== Protein levels in mouse embryonic fibroblasts after CLPP knockdown, IMT treatment, or both ==

Mouse embryonic fibroblasts were given siRNA against the mitochondrial matrix protease CLPP or a non-targeting control siRNA for 96 hours, then exposed to IMT or solvent (DMSO) for 48 hours, and whole-cell extracts were profiled. IMT inhibits the mitochondrial RNA polymerase POLRMT, which blocks expression of mitochondrial DNA-encoded genes. Without new mitochondrially encoded subunits, OXPHOS complexes cannot assemble and are gradually depleted. CLPP, together with its partner ClpX, degrades misfolded and regulatory proteins in the matrix.

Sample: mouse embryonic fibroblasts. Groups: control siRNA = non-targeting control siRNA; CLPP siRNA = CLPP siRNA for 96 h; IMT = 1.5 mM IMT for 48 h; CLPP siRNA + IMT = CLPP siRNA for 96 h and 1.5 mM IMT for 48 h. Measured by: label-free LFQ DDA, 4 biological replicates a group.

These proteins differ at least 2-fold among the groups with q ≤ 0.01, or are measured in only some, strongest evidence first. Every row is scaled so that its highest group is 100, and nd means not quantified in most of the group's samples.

• Mrpl38 (Large ribosomal subunit protein mL38) [Q8K2M0] — control siRNA = 45, CLPP siRNA = 100, IMT = 3, CLPP siRNA + IMT = 12
• Mrpl4 (Large ribosomal subunit protein uL4m) [Q9DCU6] — control siRNA = 98, CLPP siRNA = 100, IMT = 11, CLPP siRNA + IMT = 17
• Mrpl14 (Large ribosomal subunit protein uL14m) [Q9D1I6] — control siRNA = 89, CLPP siRNA = 100, IMT = 13, CLPP siRNA + IMT = 22
• Mrps30 (Large ribosomal subunit protein mL65) [Q9D0G0] — control siRNA = 42, CLPP siRNA = 100, IMT = 9, CLPP siRNA + IMT = 10
• Fn1 (Fibronectin) [P11276] — control siRNA = 45, CLPP siRNA = 100, IMT = 24, CLPP siRNA + IMT = 56
• Col1a1 (Collagen alpha-1(I) chain) [P11087] — control siRNA = 71, CLPP siRNA = 100, IMT = 27, CLPP siRNA + IMT = 57
• Mrpl47 (Large ribosomal subunit protein uL29m) [Q8K2Y7] — control siRNA = 79, CLPP siRNA = 100, IMT = 14, CLPP siRNA + IMT = 23
• Mrpl1 (Large ribosomal subunit protein uL1m) [Q99N96] — control siRNA = 58, CLPP siRNA = 100, IMT = 18, CLPP siRNA + IMT = 61
• Ndufb1 (NADH dehydrogenase [ubiquinone] 1 beta subcomplex subunit 1) [P0DN34] — control siRNA = 96, CLPP siRNA = 100, IMT = 19, CLPP siRNA + IMT = 14
• Mrps9 (Small ribosomal subunit protein uS9m) [Q9D7N3] — control siRNA = 100, CLPP siRNA = 93, IMT = 16, CLPP siRNA + IMT = 19
• Mrpl22 (Large ribosomal subunit protein uL22m) [Q8BU88] — control siRNA = 61, CLPP siRNA = 100, IMT = 9, CLPP siRNA + IMT = 9
• Dap3 (Small ribosomal subunit protein mS29) [Q9ER88] — control siRNA = 83, CLPP siRNA = 100, IMT = 14, CLPP siRNA + IMT = 19
• App (Amyloid-beta precursor protein) [P12023] — control siRNA = 100, CLPP siRNA = 32, IMT = 20, CLPP siRNA + IMT = 25
• Mrps35 (Small ribosomal subunit protein mS35) [Q8BJZ4] — control siRNA = 87, CLPP siRNA = 100, IMT = 11, CLPP siRNA + IMT = 15
• Col5a1 (Collagen alpha-1(V) chain) [O88207] — control siRNA = 55, CLPP siRNA = 100, IMT = 31, CLPP siRNA + IMT = 81
• Ndufa12 (NADH dehydrogenase [ubiquinone] 1 alpha subcomplex subunit 12) [Q7TMF3] — control siRNA = 100, CLPP siRNA = 90, IMT = 22, CLPP siRNA + IMT = 21
• Scd2/Scd1/Scd3 (Stearoyl-CoA desaturase 2) [P13011] — control siRNA = 100, CLPP siRNA = 56, IMT = 27, CLPP siRNA + IMT = 19
• Thbs1 (Thrombospondin-1) [P35441] — control siRNA = 100, CLPP siRNA = 16, IMT = nd, CLPP siRNA + IMT = 10
• Col1a2 (Collagen alpha-2(I) chain) [Q01149] — control siRNA = 74, CLPP siRNA = 100, IMT = 31, CLPP siRNA + IMT = 57
• Aplp2 (Amyloid beta precursor like protein 2) [Q06335] — control siRNA = 100, CLPP siRNA = 32, IMT = 25, CLPP siRNA + IMT = 29
• Mrpl19 (Large ribosomal subunit protein bL19m) [Q9D338] — control siRNA = 70, CLPP siRNA = 100, IMT = 18, CLPP siRNA + IMT = 26
• Uqcrq (Cytochrome b-c1 complex subunit 8) [Q9CQ69] — control siRNA = 100, CLPP siRNA = 93, IMT = 30, CLPP siRNA + IMT = 32
• Mrpl21 (Large ribosomal subunit protein bL21m) [Q9D1N9] — control siRNA = 77, CLPP siRNA = 100, IMT = 24, CLPP siRNA + IMT = 45
• Mtco2 (Cytochrome c oxidase subunit 2) [P00405] — control siRNA = 98, CLPP siRNA = 100, IMT = 32, CLPP siRNA + IMT = 33
• Hmgcs1 (Hydroxymethylglutaryl-CoA synthase, cytoplasmic) [Q8JZK9] — control siRNA = 100, CLPP siRNA = 53, IMT = 46, CLPP siRNA + IMT = 39
• Ldlr (Low-density lipoprotein receptor) [P35951] — control siRNA = 100, CLPP siRNA = 59, IMT = 34, CLPP siRNA + IMT = 47
• Loxl2 (Lysyl oxidase homolog 2) [P58022] — control siRNA = 63, CLPP siRNA = 100, IMT = 19, CLPP siRNA + IMT = 28
• Pcolce (Procollagen C-endopeptidase enhancer 1) [Q61398] — control siRNA = 72, CLPP siRNA = 100, IMT = 35, CLPP siRNA + IMT = 59
• Mrps28 (Small ribosomal subunit protein bS1m) [Q9CY16] — control siRNA = 95, CLPP siRNA = 100, IMT = 33, CLPP siRNA + IMT = 60
• Cyp51a1 (Lanosterol 14-alpha demethylase) [Q8K0C4] — control siRNA = 100, CLPP siRNA = 55, IMT = 44, CLPP siRNA + IMT = 32
• Crabp1 (Cellular retinoic acid-binding protein 1) [P62965] — control siRNA = 100, CLPP siRNA = 28, IMT = 28, CLPP siRNA + IMT = nd
• Mrps23 (Small ribosomal subunit protein mS23) [Q8VE22] — control siRNA = 85, CLPP siRNA = 100, IMT = 30, CLPP siRNA + IMT = 67
• Ndufs1 (NADH-ubiquinone oxidoreductase 75 kDa subunit, mitochondrial) [Q91VD9] — control siRNA = 99, CLPP siRNA = 100, IMT = 44, CLPP siRNA + IMT = 40
• Ptcd3 (Small ribosomal subunit protein mS39) [Q14C51] — control siRNA = 100, CLPP siRNA = 88, IMT = 26, CLPP siRNA + IMT = 25
• Mrpl28 (Large ribosomal subunit protein bL28m) [Q9D1B9] — control siRNA = 87, CLPP siRNA = 100, IMT = 18, CLPP siRNA + IMT = 19
• Mfge8 (Lactadherin) [P21956] — control siRNA = 100, CLPP siRNA = 64, IMT = 38, CLPP siRNA + IMT = 52
• Mrps31 (Small ribosomal subunit protein mS31) [Q61733] — control siRNA = 96, CLPP siRNA = 100, IMT = 34, CLPP siRNA + IMT = 44
• Lrrc58 (Leucine-rich repeat-containing protein 58) [Q3UGP9] — control siRNA = 100, CLPP siRNA = 67, IMT = 28, CLPP siRNA + IMT = 31
• Uqcrb (Cytochrome b-c1 complex subunit 7) [Q9D855] — control siRNA = 99, CLPP siRNA = 100, IMT = 39, CLPP siRNA + IMT = 49
• Idi1 (Isopentenyl-diphosphate Delta-isomerase 1) [P58044] — control siRNA = 100, CLPP siRNA = 55, IMT = 57, CLPP siRNA + IMT = 42
• Tfrc (Transferrin receptor protein 1) [Q62351] — control siRNA = 100, CLPP siRNA = 100, IMT = 46, CLPP siRNA + IMT = 61
• Idh1 (Isocitrate dehydrogenase [NADP] cytoplasmic) [O88844] — control siRNA = 100, CLPP siRNA = 59, IMT = 74, CLPP siRNA + IMT = 48
• Tagln (Transgelin) [P37804] — control siRNA = 48, CLPP siRNA = 87, IMT = 56, CLPP siRNA + IMT = 100
• Cth (Cystathionine gamma-lyase) [Q8VCN5] — control siRNA = 49, CLPP siRNA = 41, IMT = 100, CLPP siRNA + IMT = 92
• Mrpl45 (Large ribosomal subunit protein mL45) [Q9D0Q7] — control siRNA = 100, CLPP siRNA = 99, IMT = 21, CLPP siRNA + IMT = 22
• H1-1 (Histone H1.1) [P43275] — control siRNA = 100, CLPP siRNA = 42, IMT = 66, CLPP siRNA + IMT = 31
• Mrpl15 (Large ribosomal subunit protein uL15m) [Q9CPR5] — control siRNA = 59, CLPP siRNA = 100, IMT = nd, CLPP siRNA + IMT = 19
• Rrm1 (Ribonucleoside-diphosphate reductase large subunit) [P07742] — control siRNA = 100, CLPP siRNA = 74, IMT = 73, CLPP siRNA + IMT = 50
• Mrps15 (Small ribosomal subunit protein uS15m) [Q9DC71] — control siRNA = 100, CLPP siRNA = 84, IMT = 24, CLPP siRNA + IMT = 30
• Ndufv1 (NADH dehydrogenase [ubiquinone] flavoprotein 1, mitochondrial) [Q91YT0] — control siRNA = 66, CLPP siRNA = 100, IMT = 44, CLPP siRNA + IMT = 75
• Ndufb9 (NADH dehydrogenase [ubiquinone] 1 beta subcomplex subunit 9) [Q9CQJ8] — control siRNA = 100, CLPP siRNA = 94, IMT = 41, CLPP siRNA + IMT = 37
• Fdps (Farnesyl pyrophosphate synthase) [Q920E5] — control siRNA = 100, CLPP siRNA = 58, IMT = 68, CLPP siRNA + IMT = 49
• Nsdhl (Sterol-4-alpha-carboxylate 3-dehydrogenase, decarboxylating) [Q9R1J0] — control siRNA = 100, CLPP siRNA = 51, IMT = 64, CLPP siRNA + IMT = 43
• Mrpl10 (Large ribosomal subunit protein uL10m) [Q3TBW2] — control siRNA = 96, CLPP siRNA = 100, IMT = 41, CLPP siRNA + IMT = 47
• Ireb2 (Iron-responsive element-binding protein 2) [Q811J3] — control siRNA = 99, CLPP siRNA = 100, IMT = 54, CLPP siRNA + IMT = 27
• Mrps22 (Small ribosomal subunit protein mS22) [Q9CXW2] — control siRNA = 71, CLPP siRNA = 100, IMT = 41, CLPP siRNA + IMT = 89
• Mrpl44 (Large ribosomal subunit protein mL44) [Q9CY73] — control siRNA = 100, CLPP siRNA = 100, IMT = 30, CLPP siRNA + IMT = 56
• Tmem59 (Transmembrane protein 59) [Q9QY73] — control siRNA = 100, CLPP siRNA = 39, IMT = 29, CLPP siRNA + IMT = 29
• Fads2 (Acyl-CoA 6-desaturase) [Q9Z0R9] — control siRNA = 100, CLPP siRNA = 69, IMT = 52, CLPP siRNA + IMT = 43
• Mrps2 (Small ribosomal subunit protein uS2m) [Q924T2] — control siRNA = 90, CLPP siRNA = 100, IMT = 39, CLPP siRNA + IMT = 70
• Fdft1 (Squalene synthase) [P53798] — control siRNA = 100, CLPP siRNA = 23, IMT = 25, CLPP siRNA + IMT = nd
• Fth1 (Ferritin heavy chain) [P09528] — control siRNA = 100, CLPP siRNA = 51, IMT = 42, CLPP siRNA + IMT = 43
• H1-5 (Histone H1.5) [P43276] — control siRNA = 100, CLPP siRNA = 46, IMT = 63, CLPP siRNA + IMT = 37
• Wls (Protein wntless homolog) [Q6DID7] — control siRNA = 100, CLPP siRNA = 86, IMT = 43, CLPP siRNA + IMT = 50
• Cox7a2 (Cytochrome c oxidase subunit 7A2, mitochondrial) [P48771] — control siRNA = 95, CLPP siRNA = 100, IMT = 48, CLPP siRNA + IMT = 48
• Tpbg (Trophoblast glycoprotein) [Q9Z0L0] — control siRNA = 100, CLPP siRNA = 69, IMT = 39, CLPP siRNA + IMT = 38
• Ndufs6 (NADH dehydrogenase [ubiquinone] iron-sulfur protein 6, mitochondrial) [P52503] — control siRNA = 94, CLPP siRNA = 100, IMT = 44, CLPP siRNA + IMT = 48
• Bgn (Biglycan) [P28653] — control siRNA = 100, CLPP siRNA = 90, IMT = 48, CLPP siRNA + IMT = 77
• Ndufs5 (NADH dehydrogenase [ubiquinone] iron-sulfur protein 5) [Q99LY9] — control siRNA = 100, CLPP siRNA = 96, IMT = 43, CLPP siRNA + IMT = 37
• Golga1 (Golgin subfamily A member 1) [Q9CW79] — control siRNA = 20, CLPP siRNA = 23, IMT = 40, CLPP siRNA + IMT = 100
• Gstm2 (Glutathione S-transferase Mu 2) [P15626] — control siRNA = 100, CLPP siRNA = 51, IMT = 95, CLPP siRNA + IMT = 48
• Mrpl23 (Large ribosomal subunit protein uL23m) [O35972] — control siRNA = 77, CLPP siRNA = 100, IMT = nd, CLPP siRNA + IMT = 31
• Dad1 (Dolichyl-diphosphooligosaccharide--protein glycosyltransferase subunit DAD1) [P61804] — control siRNA = 85, CLPP siRNA = 100, IMT = 48, CLPP siRNA + IMT = 37
• Mrps16 (Small ribosomal subunit protein bS16m) [Q9CPX7] — control siRNA = 82, CLPP siRNA = 100, IMT = 34, CLPP siRNA + IMT = 64
• Mrps6 (Small ribosomal subunit protein bS6m) [P58064] — control siRNA = 73, CLPP siRNA = 100, IMT = 44, CLPP siRNA + IMT = 52
• Ndufa9 (NADH dehydrogenase [ubiquinone] 1 alpha subcomplex subunit 9, mitochondrial) [Q9DC69] — control siRNA = 92, CLPP siRNA = 100, IMT = 56, CLPP siRNA + IMT = 43
• Acsl3 (Fatty acid CoA ligase Acsl3) [Q9CZW4] — control siRNA = 100, CLPP siRNA = 68, IMT = 66, CLPP siRNA + IMT = 47
• Mrpl18 (Large ribosomal subunit protein uL18m) [Q9CQL5] — control siRNA = 63, CLPP siRNA = 100, IMT = 73, CLPP siRNA + IMT = 38
• Mrps17 (Small ribosomal subunit protein uS17m) [Q9CQE3] — control siRNA = 65, CLPP siRNA = 100, IMT = 26, CLPP siRNA + IMT = 42
• Atp5mk (ATP synthase F(0) complex subunit k, mitochondrial) [Q78IK2] — control siRNA = 98, CLPP siRNA = 100, IMT = 36, CLPP siRNA + IMT = 35
• Golt1b (Vesicle transport protein GOT1B) [Q9CR60] — control siRNA = 68, CLPP siRNA = 100, IMT = 29, CLPP siRNA + IMT = 35
• H1-2 (Histone H1.2) [P15864] — control siRNA = 100, CLPP siRNA = 51, IMT = 69, CLPP siRNA + IMT = 42
• Plp2 (Proteolipid protein 2) [Q9R1Q7] — control siRNA = 86, CLPP siRNA = 100, IMT = 49, CLPP siRNA + IMT = 42
• Mrps26 (Small ribosomal subunit protein mS26) [Q80ZS3] — control siRNA = 90, CLPP siRNA = 100, IMT = 47, CLPP siRNA + IMT = 72
• Cox5b (Cytochrome c oxidase subunit 5B, mitochondrial) [P19536] — control siRNA = 100, CLPP siRNA = 81, IMT = 54, CLPP siRNA + IMT = 37
• Fads1 (Acyl-CoA (8-3)-desaturase) [Q920L1] — control siRNA = 100, CLPP siRNA = 70, IMT = 58, CLPP siRNA + IMT = 48
• Fbln2 (Fibulin-2) [P37889] — control siRNA = 100, CLPP siRNA = 97, IMT = 50, CLPP siRNA + IMT = 50
• Col5a2 (Collagen alpha-2(V) chain) [Q3U962] — control siRNA = 44, CLPP siRNA = 86, IMT = 45, CLPP siRNA + IMT = 100
• Cspg4 (Chondroitin sulfate proteoglycan 4) [Q8VHY0] — control siRNA = 52, CLPP siRNA = 84, IMT = 37, CLPP siRNA + IMT = 100
• Mrps18b (Small ribosomal subunit protein mS40) [Q99N84] — control siRNA = 81, CLPP siRNA = 100, IMT = 42, CLPP siRNA + IMT = 62
• Mrps7 (Small ribosomal subunit protein uS7m) [Q80X85] — control siRNA = 92, CLPP siRNA = 100, IMT = 37, CLPP siRNA + IMT = 36
• Sdhc (Succinate dehydrogenase cytochrome b560 subunit, mitochondrial) [Q9CZB0] — control siRNA = 83, CLPP siRNA = 100, IMT = 60, CLPP siRNA + IMT = 41
• Bri3bp (BRI3-binding protein) [Q8BXV2] — control siRNA = 100, CLPP siRNA = 75, IMT = 43, CLPP siRNA + IMT = nd
• Col12a1 (Collagen alpha-1(XII) chain) [Q60847] — control siRNA = 69, CLPP siRNA = 100, IMT = 48, CLPP siRNA + IMT = 76
• Mrpl13 (Large ribosomal subunit protein uL13m) [Q9D1P0] — control siRNA = 79, CLPP siRNA = 100, IMT = nd, CLPP siRNA + IMT = 34
• H1-0 (Histone H1.0) [P10922] — control siRNA = 100, CLPP siRNA = 47, IMT = 93, CLPP siRNA + IMT = 55
• Mrps5 (Small ribosomal subunit protein uS5m) [Q99N87] — control siRNA = 100, CLPP siRNA = 81, IMT = 31, CLPP siRNA + IMT = nd
• Mcl1 (Induced myeloid leukemia cell differentiation protein Mcl-1 homolog) [P97287] — control siRNA = 100, CLPP siRNA = 83, IMT = 42, CLPP siRNA + IMT = 51
• Sqle (Squalene monooxygenase) [P52019] — control siRNA = 100, CLPP siRNA = 41, IMT = nd, CLPP siRNA + IMT = nd
• Alkbh7 (Alpha-ketoglutarate-dependent dioxygenase alkB homolog 7, mitochondrial) [Q9D6Z0] — control siRNA = 36, CLPP siRNA = 100, IMT = 42, CLPP siRNA + IMT = 77
• Ccdc43 (Coiled-coil domain-containing protein 43) [Q9CR29] — control siRNA = 88, CLPP siRNA = 100, IMT = 81, CLPP siRNA + IMT = 44
• Cnn1 (Calponin-1) [Q08091] — control siRNA = 56, CLPP siRNA = 100, IMT = 50, CLPP siRNA + IMT = 92
• Col18a1 (Collagen alpha-1(XVIII) chain) [P39061] — control siRNA = 44, CLPP siRNA = 100, IMT = 63, CLPP siRNA + IMT = 82
• Mrpl54 (Large ribosomal subunit protein mL54) [Q9CPW3] — control siRNA = 60, CLPP siRNA = 100, IMT = nd, CLPP siRNA + IMT = 35
• Itm2b (Integral membrane protein 2B) [O89051] — control siRNA = 100, CLPP siRNA = 38, IMT = 37, CLPP siRNA + IMT = 40
• H1-4 (Histone H1.4) [P43274] — control siRNA = 100, CLPP siRNA = 55, IMT = 62, CLPP siRNA + IMT = 43
• Scarb1 (Scavenger receptor class B member 1) [Q61009] — control siRNA = 100, CLPP siRNA = 70, IMT = 45, CLPP siRNA + IMT = 51
• Emc6 (ER membrane protein complex subunit 6) [Q9CQW0] — control siRNA = 91, CLPP siRNA = 100, IMT = 42, CLPP siRNA + IMT = 44
• Mcam (Cell surface glycoprotein MUC18) [Q8R2Y2] — control siRNA = 78, CLPP siRNA = 100, IMT = 46, CLPP siRNA + IMT = 94
• Zfp36l2 (mRNA decay activator protein ZFP36L2) [P23949] — control siRNA = 100, CLPP siRNA = 54, IMT = 43, CLPP siRNA + IMT = 30
• Aldoc (Fructose-bisphosphate aldolase C) [P05063] — control siRNA = 100, CLPP siRNA = 38, IMT = 36, CLPP siRNA + IMT = 36
• Slc35e1 (Solute carrier family 35 member E1) [Q8CD26] — control siRNA = 89, CLPP siRNA = 100, IMT = 39, CLPP siRNA + IMT = 42
• Ndufv2 (NADH dehydrogenase [ubiquinone] flavoprotein 2, mitochondrial) [Q9D6J6] — control siRNA = 69, CLPP siRNA = 100, IMT = 49, CLPP siRNA + IMT = 74
• Slc12a7 (Solute carrier family 12 member 7) [Q9WVL3] — control siRNA = 100, CLPP siRNA = 100, IMT = 58, CLPP siRNA + IMT = 47
• Fam162a (Protein FAM162A) [Q9D6U8] — control siRNA = 100, CLPP siRNA = 96, IMT = 58, CLPP siRNA + IMT = 47
• Cox6c (Cytochrome c oxidase subunit 6C) [Q9CPQ1] — control siRNA = 85, CLPP siRNA = 100, IMT = 50, CLPP siRNA + IMT = 57
• Mrpl20 (Large ribosomal subunit protein bL20m) [Q9CQL4] — control siRNA = 84, CLPP siRNA = 100, IMT = 49, CLPP siRNA + IMT = 61
• Pomp (Proteasome maturation protein) [Q9CQT5] — control siRNA = 100, CLPP siRNA = 87, IMT = 51, CLPP siRNA + IMT = 50
• Slc25a20 (Mitochondrial carnitine/acylcarnitine carrier protein) [Q9Z2Z6] — control siRNA = 100, CLPP siRNA = 89, IMT = 56, CLPP siRNA + IMT = 41
• Naga (Alpha-N-acetylgalactosaminidase) [Q9QWR8] — control siRNA = 59, CLPP siRNA = 47, IMT = 100, CLPP siRNA + IMT = 49
• Ndufa6 (NADH dehydrogenase [ubiquinone] 1 alpha subcomplex subunit 6) [Q9CQZ5] — control siRNA = 82, CLPP siRNA = 100, IMT = 45, CLPP siRNA + IMT = 87
• Mrps27 (Small ribosomal subunit protein mS27) [Q8BK72] — control siRNA = 93, CLPP siRNA = 100, IMT = 50, CLPP siRNA + IMT = 89
• Ndufa11 (NADH dehydrogenase [ubiquinone] 1 alpha subcomplex subunit 11) [Q9D8B4] — control siRNA = 100, CLPP siRNA = 84, IMT = 45, CLPP siRNA + IMT = 55
• Myl9 (Myosin regulatory light polypeptide 9) [Q9CQ19] — control siRNA = 57, CLPP siRNA = 100, IMT = 49, CLPP siRNA + IMT = 64
• Colec12 (Collectin-12) [Q8K4Q8] — control siRNA = 100, CLPP siRNA = 90, IMT = 62, CLPP siRNA + IMT = 46
• Acy3 (N-acyl-aromatic-L-amino acid amidohydrolase (carboxylate-forming)) [Q91XE4] — control siRNA = 64, CLPP siRNA = 48, IMT = 100, CLPP siRNA + IMT = 55

Mitoribosomal proteins such as Mrpl38, Mrpl4, Mrpl14 and Mrpl22 fall to about 3–22% of their peak under IMT, whether or not CLPP is knocked down, and are highest after CLPP knockdown alone; the mtDNA-encoded Mtco2 and nuclear-encoded complex I subunits Ndufb1 and Ndufa12 also drop with IMT. Cystathionine gamma-lyase (Cth), a stress-responsive enzyme of cysteine synthesis, rises in both IMT groups, whereas fibronectin and collagens I and V are lower with IMT than without it. Cholesterol synthesis enzymes Hmgcs1 and Cyp51a1 and the LDL receptor are highest with control siRNA and about half that level after CLPP knockdown.